## Proteome of ciprofloxacin-resistant and ciprofloxacin-sensitive Staphylococcus aureus grown in broth or exposed to A549 lung epithelial cells [1-102 of 410]

Staphylococcus aureus of a ciprofloxacin-sensitive strain and a ciprofloxacin-resistant derivative was either grown in tryptic soy broth or recovered after infecting A549 human lung epithelial cells, which were used to model the host environment. Whole bacterial proteins were then quantified by data-independent acquisition mass spectrometry against the NCTC 8325 reference proteome. Ciprofloxacin is a fluoroquinolone that blocks DNA gyrase and topoisomerase IV, and resistant strains often differ from their parents in fitness and metabolism.

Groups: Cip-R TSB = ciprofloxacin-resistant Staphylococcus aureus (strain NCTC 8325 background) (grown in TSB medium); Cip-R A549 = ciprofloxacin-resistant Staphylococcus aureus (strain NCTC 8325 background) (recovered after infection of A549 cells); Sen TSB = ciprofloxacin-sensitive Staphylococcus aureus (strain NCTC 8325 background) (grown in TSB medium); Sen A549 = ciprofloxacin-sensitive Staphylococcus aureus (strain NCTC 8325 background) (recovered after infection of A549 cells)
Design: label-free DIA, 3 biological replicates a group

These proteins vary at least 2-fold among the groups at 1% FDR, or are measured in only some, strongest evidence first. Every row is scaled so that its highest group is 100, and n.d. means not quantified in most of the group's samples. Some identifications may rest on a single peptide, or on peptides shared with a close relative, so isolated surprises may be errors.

adh – Alcohol dehydrogenase | Cip-R TSB = 1, Cip-R A549 = 63, Sen TSB = 2, Sen A549 = 100
purF – Amidophosphoribosyltransferase | Cip-R TSB = 2, Cip-R A549 = 100, Sen TSB = 4, Sen A549 = 52
purH – Bifunctional purine biosynthesis protein PurH | Cip-R TSB = 3, Cip-R A549 = 100, Sen TSB = 6, Sen A549 = 56
purC – Phosphoribosylaminoimidazole-succinocarboxamide synthase | Cip-R TSB = 2, Cip-R A549 = 100, Sen TSB = 4, Sen A549 = 45
purM – Phosphoribosylformylglycinamidine cyclo-ligase | Cip-R TSB = 2, Cip-R A549 = 100, Sen TSB = 4, Sen A549 = 44
purK – N5-carboxyaminoimidazole ribonucleotide synthase | Cip-R TSB = 3, Cip-R A549 = 100, Sen TSB = 4, Sen A549 = 48
purS – Phosphoribosylformylglycinamidine synthase subunit PurS | Cip-R TSB = 2, Cip-R A549 = 100, Sen TSB = 4, Sen A549 = 53
ureA – Urease subunit gamma | Cip-R TSB = 100, Cip-R A549 = 36, Sen TSB = <1, Sen A549 = n.d.
pflB – Formate acetyltransferase | Cip-R TSB = 4, Cip-R A549 = 60, Sen TSB = 19, Sen A549 = 100
ald1 – Alanine dehydrogenase 1 | Cip-R TSB = <1, Cip-R A549 = 5, Sen TSB = 8, Sen A549 = 100
gpmA – 2,3-bisphosphoglycerate-dependent phosphoglycerate mutase | Cip-R TSB = 8, Cip-R A549 = 67, Sen TSB = 25, Sen A549 = 100
SAOUHSC_00146 – DUF1440 domain-containing protein | Cip-R TSB = 6, Cip-R A549 = 100, Sen TSB = <1, Sen A549 = 27
SAOUHSC_02648 – L-lactate permease | Cip-R TSB = 8, Cip-R A549 = 87, Sen TSB = 11, Sen A549 = 100
ureE – Urease accessory protein UreE | Cip-R TSB = 100, Cip-R A549 = 40, Sen TSB = 2, Sen A549 = <1
SAOUHSC_02744 – Quaternary amine transport ATP-binding protein | Cip-R TSB = 17, Cip-R A549 = 100, Sen TSB = 3, Sen A549 = 49
purE – N5-carboxyaminoimidazole ribonucleotide mutase | Cip-R TSB = 6, Cip-R A549 = 100, Sen TSB = 7, Sen A549 = 76
SAOUHSC_00924 – ABC transmembrane type-1 domain-containing protein | Cip-R TSB = 7, Cip-R A549 = 100, Sen TSB = 16, Sen A549 = 55
hpf – Ribosome hibernation promotion factor | Cip-R TSB = 12, Cip-R A549 = 100, Sen TSB = 38, Sen A549 = 79
SAOUHSC_00716 – DoxX family protein | Cip-R TSB = 61, Cip-R A549 = 100, Sen TSB = 8, Sen A549 = 44
SAOUHSC_02684 – Assimilatory nitrite reductase [NAD(P)H], large subunit, putative | Cip-R TSB = 17, Cip-R A549 = 89, Sen TSB = 11, Sen A549 = 100
isdG – Heme oxygenase (staphylobilin-producing) 1 | Cip-R TSB = 36, Cip-R A549 = 4, Sen TSB = 100, Sen A549 = 18
ureG – Urease accessory protein UreG | Cip-R TSB = 100, Cip-R A549 = 43, Sen TSB = 3, Sen A549 = 2
SAOUHSC_00325 – Efem/EfeO family lipoprotein | Cip-R TSB = 100, Cip-R A549 = 36, Sen TSB = 4, Sen A549 = 3
SAOUHSC_00113 – Aldehyde-alcohol dehydrogenase | Cip-R TSB = 5, Cip-R A549 = 35, Sen TSB = 7, Sen A549 = 100
SAOUHSC_00717 – DM13 domain-containing protein | Cip-R TSB = 53, Cip-R A549 = 100, Sen TSB = 9, Sen A549 = 41
SAOUHSC_00105 – Phosphonate ABC transporter, substrate-binding protein, putative | Cip-R TSB = 30, Cip-R A549 = 100, Sen TSB = 6, Sen A549 = 19
lipA – Lipoyl synthase | Cip-R TSB = 65, Cip-R A549 = 100, Sen TSB = 17, Sen A549 = 92
purL – Phosphoribosylformylglycinamidine synthase subunit PurL | Cip-R TSB = 7, Cip-R A549 = 100, Sen TSB = 8, Sen A549 = 68
purQ – Phosphoribosylformylglycinamidine synthase subunit PurQ | Cip-R TSB = 7, Cip-R A549 = 100, Sen TSB = 4, Sen A549 = 56
SAOUHSC_00926 – Oligopeptide ABC transporter, ATP-binding protein, putative | Cip-R TSB = 12, Cip-R A549 = 100, Sen TSB = 27, Sen A549 = 54
SAOUHSC_01135 – Beta-class phenol-soluble modulin | Cip-R TSB = 3, Cip-R A549 = 4, Sen TSB = 100, Sen A549 = 31
SAOUHSC_00703 – Quinolone resistance protein NorA | Cip-R TSB = 51, Cip-R A549 = 100, Sen TSB = 5, Sen A549 = 5
SAOUHSC_00135 – DUF4242 domain-containing protein | Cip-R TSB = 100, Cip-R A549 = 36, Sen TSB = 14, Sen A549 = 6
SAOUHSC_02830 – D-lactate dehydrogenase | Cip-R TSB = 9, Cip-R A549 = 100, Sen TSB = 7, Sen A549 = 13
ribBA – Riboflavin biosynthesis protein RibBA | Cip-R TSB = 100, Cip-R A549 = 16, Sen TSB = 66, Sen A549 = 16
SAOUHSC_01832 – Aminotransferase class V domain-containing protein | Cip-R TSB = 8, Cip-R A549 = 71, Sen TSB = 37, Sen A549 = 100
SAOUHSC_01819 – Putative universal stress protein SAOUHSC_01819 | Cip-R TSB = 12, Cip-R A549 = 100, Sen TSB = 41, Sen A549 = 88
SAOUHSC_00713 – Glycosyltransferase 2-like domain-containing protein | Cip-R TSB = 31, Cip-R A549 = 100, Sen TSB = 7, Sen A549 = 16
SAOUHSC_00637 – ABC transporter domain-containing protein | Cip-R TSB = 14, Cip-R A549 = 54, Sen TSB = 47, Sen A549 = 100
ldh2 – L-lactate dehydrogenase 2 | Cip-R TSB = 13, Cip-R A549 = 39, Sen TSB = 20, Sen A549 = 100
SAOUHSC_00634 – ABC transporter, substrate-binding protein, putative | Cip-R TSB = 16, Cip-R A549 = 80, Sen TSB = 47, Sen A549 = 100
SAOUHSC_00705 – Cys-tRNA(Pro)/Cys-tRNA(Cys) deacylase | Cip-R TSB = 86, Cip-R A549 = 100, Sen TSB = 9, Sen A549 = 14
ureC – Urease subunit alpha | Cip-R TSB = 100, Cip-R A549 = 68, Sen TSB = 7, Sen A549 = 13
purN – Phosphoribosylglycinamide formyltransferase | Cip-R TSB = 10, Cip-R A549 = 100, Sen TSB = 12, Sen A549 = 59
SAOUHSC_00702 – PPC domain-containing protein | Cip-R TSB = 100, Cip-R A549 = 46, Sen TSB = 6, Sen A549 = 5
tdcB – L-threonine dehydratase catabolic TdcB | Cip-R TSB = 4, Cip-R A549 = 5, Sen TSB = 5, Sen A549 = 100
SAOUHSC_02820 – ABC transporter domain-containing protein | Cip-R TSB = 7, Cip-R A549 = 16, Sen TSB = 44, Sen A549 = 100
SAOUHSC_00167 – Peptide ABC transporter, ATP-binding protein, putative | Cip-R TSB = 100, Cip-R A549 = 19, Sen TSB = 70, Sen A549 = 14
SAOUHSC_01064 – Pyruvate carboxylase | Cip-R TSB = 26, Cip-R A549 = 77, Sen TSB = 23, Sen A549 = 100
SAOUHSC_01415 – VOC domain-containing protein | Cip-R TSB = 4, Cip-R A549 = 10, Sen TSB = 70, Sen A549 = 100
ssaA2 – Staphylococcal secretory antigen ssaA2 | Cip-R TSB = 100, Cip-R A549 = 20, Sen TSB = 53, Sen A549 = 26
SAOUHSC_00950 – Esterase family protein | Cip-R TSB = 10, Cip-R A549 = 69, Sen TSB = 100, Sen A549 = 76
isaA – Probable transglycosylase IsaA | Cip-R TSB = 37, Cip-R A549 = 15, Sen TSB = 100, Sen A549 = 18
ldh1 – L-lactate dehydrogenase 1 | Cip-R TSB = 34, Cip-R A549 = 100, Sen TSB = 24, Sen A549 = 84
rpoZ – DNA-directed RNA polymerase subunit omega | Cip-R TSB = 61, Cip-R A549 = 18, Sen TSB = 100, Sen A549 = 22
SAOUHSC_00712 – NADP-dependent oxidoreductase domain-containing protein | Cip-R TSB = 73, Cip-R A549 = 100, Sen TSB = 9, Sen A549 = 9
purA – Adenylosuccinate synthetase | Cip-R TSB = 23, Cip-R A549 = 62, Sen TSB = 20, Sen A549 = 100
phnC – Phosphonates import ATP-binding protein PhnC | Cip-R TSB = 22, Cip-R A549 = 100, Sen TSB = 5, Sen A549 = 7
SAOUHSC_00992 – Transcriptional regulator, MarR family, putative | Cip-R TSB = 100, Cip-R A549 = 58, Sen TSB = 13, Sen A549 = 24
SAOUHSC_00923 – ABC transmembrane type-1 domain-containing protein | Cip-R TSB = 16, Cip-R A549 = 100, Sen TSB = 43, Sen A549 = 66
SAOUHSC_00819 – Cold shock protein CspA | Cip-R TSB = 49, Cip-R A549 = 16, Sen TSB = 100, Sen A549 = 45
SAOUHSC_01321 – Threonine synthase | Cip-R TSB = 13, Cip-R A549 = 37, Sen TSB = 47, Sen A549 = 100
ureB – Urease subunit beta | Cip-R TSB = 100, Cip-R A549 = 22, Sen TSB = n.d., Sen A549 = 8
SAOUHSC_01889 – Riboflavin biosynthesis protein RibD | Cip-R TSB = 90, Cip-R A549 = 6, Sen TSB = 100, Sen A549 = 8
rpmG1/rpmG2 – Large ribosomal subunit protein bL33A | Cip-R TSB = 100, Cip-R A549 = 24, Sen TSB = 88, Sen A549 = 21
isdI – Heme oxygenase (staphylobilin-producing) 2 | Cip-R TSB = 48, Cip-R A549 = 14, Sen TSB = 100, Sen A549 = 24
saeR – Response regulator SaeR | Cip-R TSB = 95, Cip-R A549 = 100, Sen TSB = 15, Sen A549 = 17
mecA – Adapter protein MecA | Cip-R TSB = 75, Cip-R A549 = 26, Sen TSB = 100, Sen A549 = 22
mnhA2 – Putative antiporter subunit mnhA2 | Cip-R TSB = 36, Cip-R A549 = 100, Sen TSB = 17, Sen A549 = 79
saeS – Histidine protein kinase SaeS | Cip-R TSB = 100, Cip-R A549 = 94, Sen TSB = 14, Sen A549 = 15
SAOUHSC_00421 – cysteine synthase | Cip-R TSB = 100, Cip-R A549 = 47, Sen TSB = 38, Sen A549 = 15
mgrA – HTH-type transcriptional regulator MgrA | Cip-R TSB = n.d., Cip-R A549 = 5, Sen TSB = 61, Sen A549 = 100
purB – Adenylosuccinate lyase | Cip-R TSB = 40, Cip-R A549 = 100, Sen TSB = 31, Sen A549 = 87
sbnB – N-((2S)-2-amino-2-carboxyethyl)-L-glutamate dehydrogenase | Cip-R TSB = 22, Cip-R A549 = 19, Sen TSB = 100, Sen A549 = 38
infA – Translation initiation factor IF-1 | Cip-R TSB = 82, Cip-R A549 = 17, Sen TSB = 100, Sen A549 = 40
SAOUHSC_02582 – Putative formate dehydrogenase SAOUHSC_02582 | Cip-R TSB = 34, Cip-R A549 = 100, Sen TSB = 19, Sen A549 = 64
SAOUHSC_02604 – SDR family oxidoreductase | Cip-R TSB = 15, Cip-R A549 = 75, Sen TSB = 61, Sen A549 = 100
SAOUHSC_01592 – Transcriptional regulator, Fur, putative | Cip-R TSB = 65, Cip-R A549 = 20, Sen TSB = 100, Sen A549 = 32
clpL – ATP-dependent Clp protease ATP-binding subunit ClpL | Cip-R TSB = 23, Cip-R A549 = 100, Sen TSB = 46, Sen A549 = 81
clpB – Chaperone protein ClpB | Cip-R TSB = 18, Cip-R A549 = 15, Sen TSB = 100, Sen A549 = 49
SAOUHSC_00061 – Oleate hydratase | Cip-R TSB = n.d., Cip-R A549 = 100, Sen TSB = 7, Sen A549 = 22
SAOUHSC_02751 – Carboxylic ester hydrolase | Cip-R TSB = 19, Cip-R A549 = 100, Sen TSB = 42, Sen A549 = 99
SAOUHSC_00710 – N-acetylglucosamine-6-phosphate deacetylase | Cip-R TSB = 100, Cip-R A549 = 83, Sen TSB = 14, Sen A549 = 12
SAOUHSC_02589 – MurR/RpiR family transcriptional regulator | Cip-R TSB = 17, Cip-R A549 = 59, Sen TSB = 22, Sen A549 = 100
SAOUHSC_00363 – Uncharacterized protein | Cip-R TSB = 65, Cip-R A549 = 100, Sen TSB = 11, Sen A549 = 87
SAOUHSC_01730 – UPF0337 protein SAOUHSC_01730 | Cip-R TSB = 15, Cip-R A549 = 16, Sen TSB = 100, Sen A549 = 27
SAOUHSC_00356 – PepSY domain-containing protein | Cip-R TSB = 23, Cip-R A549 = 100, Sen TSB = 54, Sen A549 = 69
rplL – Large ribosomal subunit protein bL12 | Cip-R TSB = 88, Cip-R A549 = 21, Sen TSB = 100, Sen A549 = 41
tarJ' – Ribulose-5-phosphate reductase 2 | Cip-R TSB = 20, Cip-R A549 = 55, Sen TSB = 32, Sen A549 = 100
asp23 – Alkaline shock protein 23 | Cip-R TSB = 30, Cip-R A549 = 15, Sen TSB = 100, Sen A549 = 37
SAOUHSC_00718 – Uncharacterized protein | Cip-R TSB = 100, Cip-R A549 = 71, Sen TSB = n.d., Sen A549 = 15
mntH – Divalent metal cation transporter MntH | Cip-R TSB = 42, Cip-R A549 = 100, Sen TSB = 7, Sen A549 = 6
SAOUHSC_02389 – Cation efflux family protein, putative | Cip-R TSB = 100, Cip-R A549 = 11, Sen TSB = 42, Sen A549 = 28
hutG – Formimidoylglutamase | Cip-R TSB = 21, Cip-R A549 = 100, Sen TSB = 22, Sen A549 = 45
SAOUHSC_01833 – D-3-phosphoglycerate dehydrogenase | Cip-R TSB = 17, Cip-R A549 = 93, Sen TSB = 79, Sen A549 = 100
pckA – Phosphoenolpyruvate carboxykinase (ATP) | Cip-R TSB = 21, Cip-R A549 = 44, Sen TSB = 100, Sen A549 = 52
SAOUHSC_03016 – NodB homology domain-containing protein | Cip-R TSB = 63, Cip-R A549 = 100, Sen TSB = 17, Sen A549 = n.d.
SAOUHSC_01107 – dITP/XTP pyrophosphatase | Cip-R TSB = 57, Cip-R A549 = 28, Sen TSB = 100, Sen A549 = 47
SAOUHSC_00086 – Diacetyl reductase [(S)-acetoin forming] | Cip-R TSB = 19, Cip-R A549 = 100, Sen TSB = 27, Sen A549 = 75
SAOUHSC_01399 – Uncharacterized hydrolase SAOUHSC_01399 | Cip-R TSB = 22, Cip-R A549 = 100, Sen TSB = 49, Sen A549 = 62
SAOUHSC_00707 – Tagatose-6-phosphate kinase | Cip-R TSB = 100, Cip-R A549 = 58, Sen TSB = 42, Sen A549 = 16
dnaK – Chaperone protein DnaK | Cip-R TSB = 53, Cip-R A549 = 24, Sen TSB = 100, Sen A549 = 37

In both strains, de novo purine synthesis enzymes (PurF, PurH, PurC, PurM, PurK, PurS, PurL, PurQ) are higher after exposure to A549 cells than in broth, and they peak in the resistant strain. Fermentation enzymes such as alcohol dehydrogenase, formate acetyltransferase and the aldehyde-alcohol dehydrogenase SAOUHSC_00113 are strongest in the sensitive strain after host-cell exposure, consistent with a shift towards oxygen-limited metabolism. Urease subunits and accessory proteins (UreA, UreE, UreG) are highest in the resistant strain grown in broth.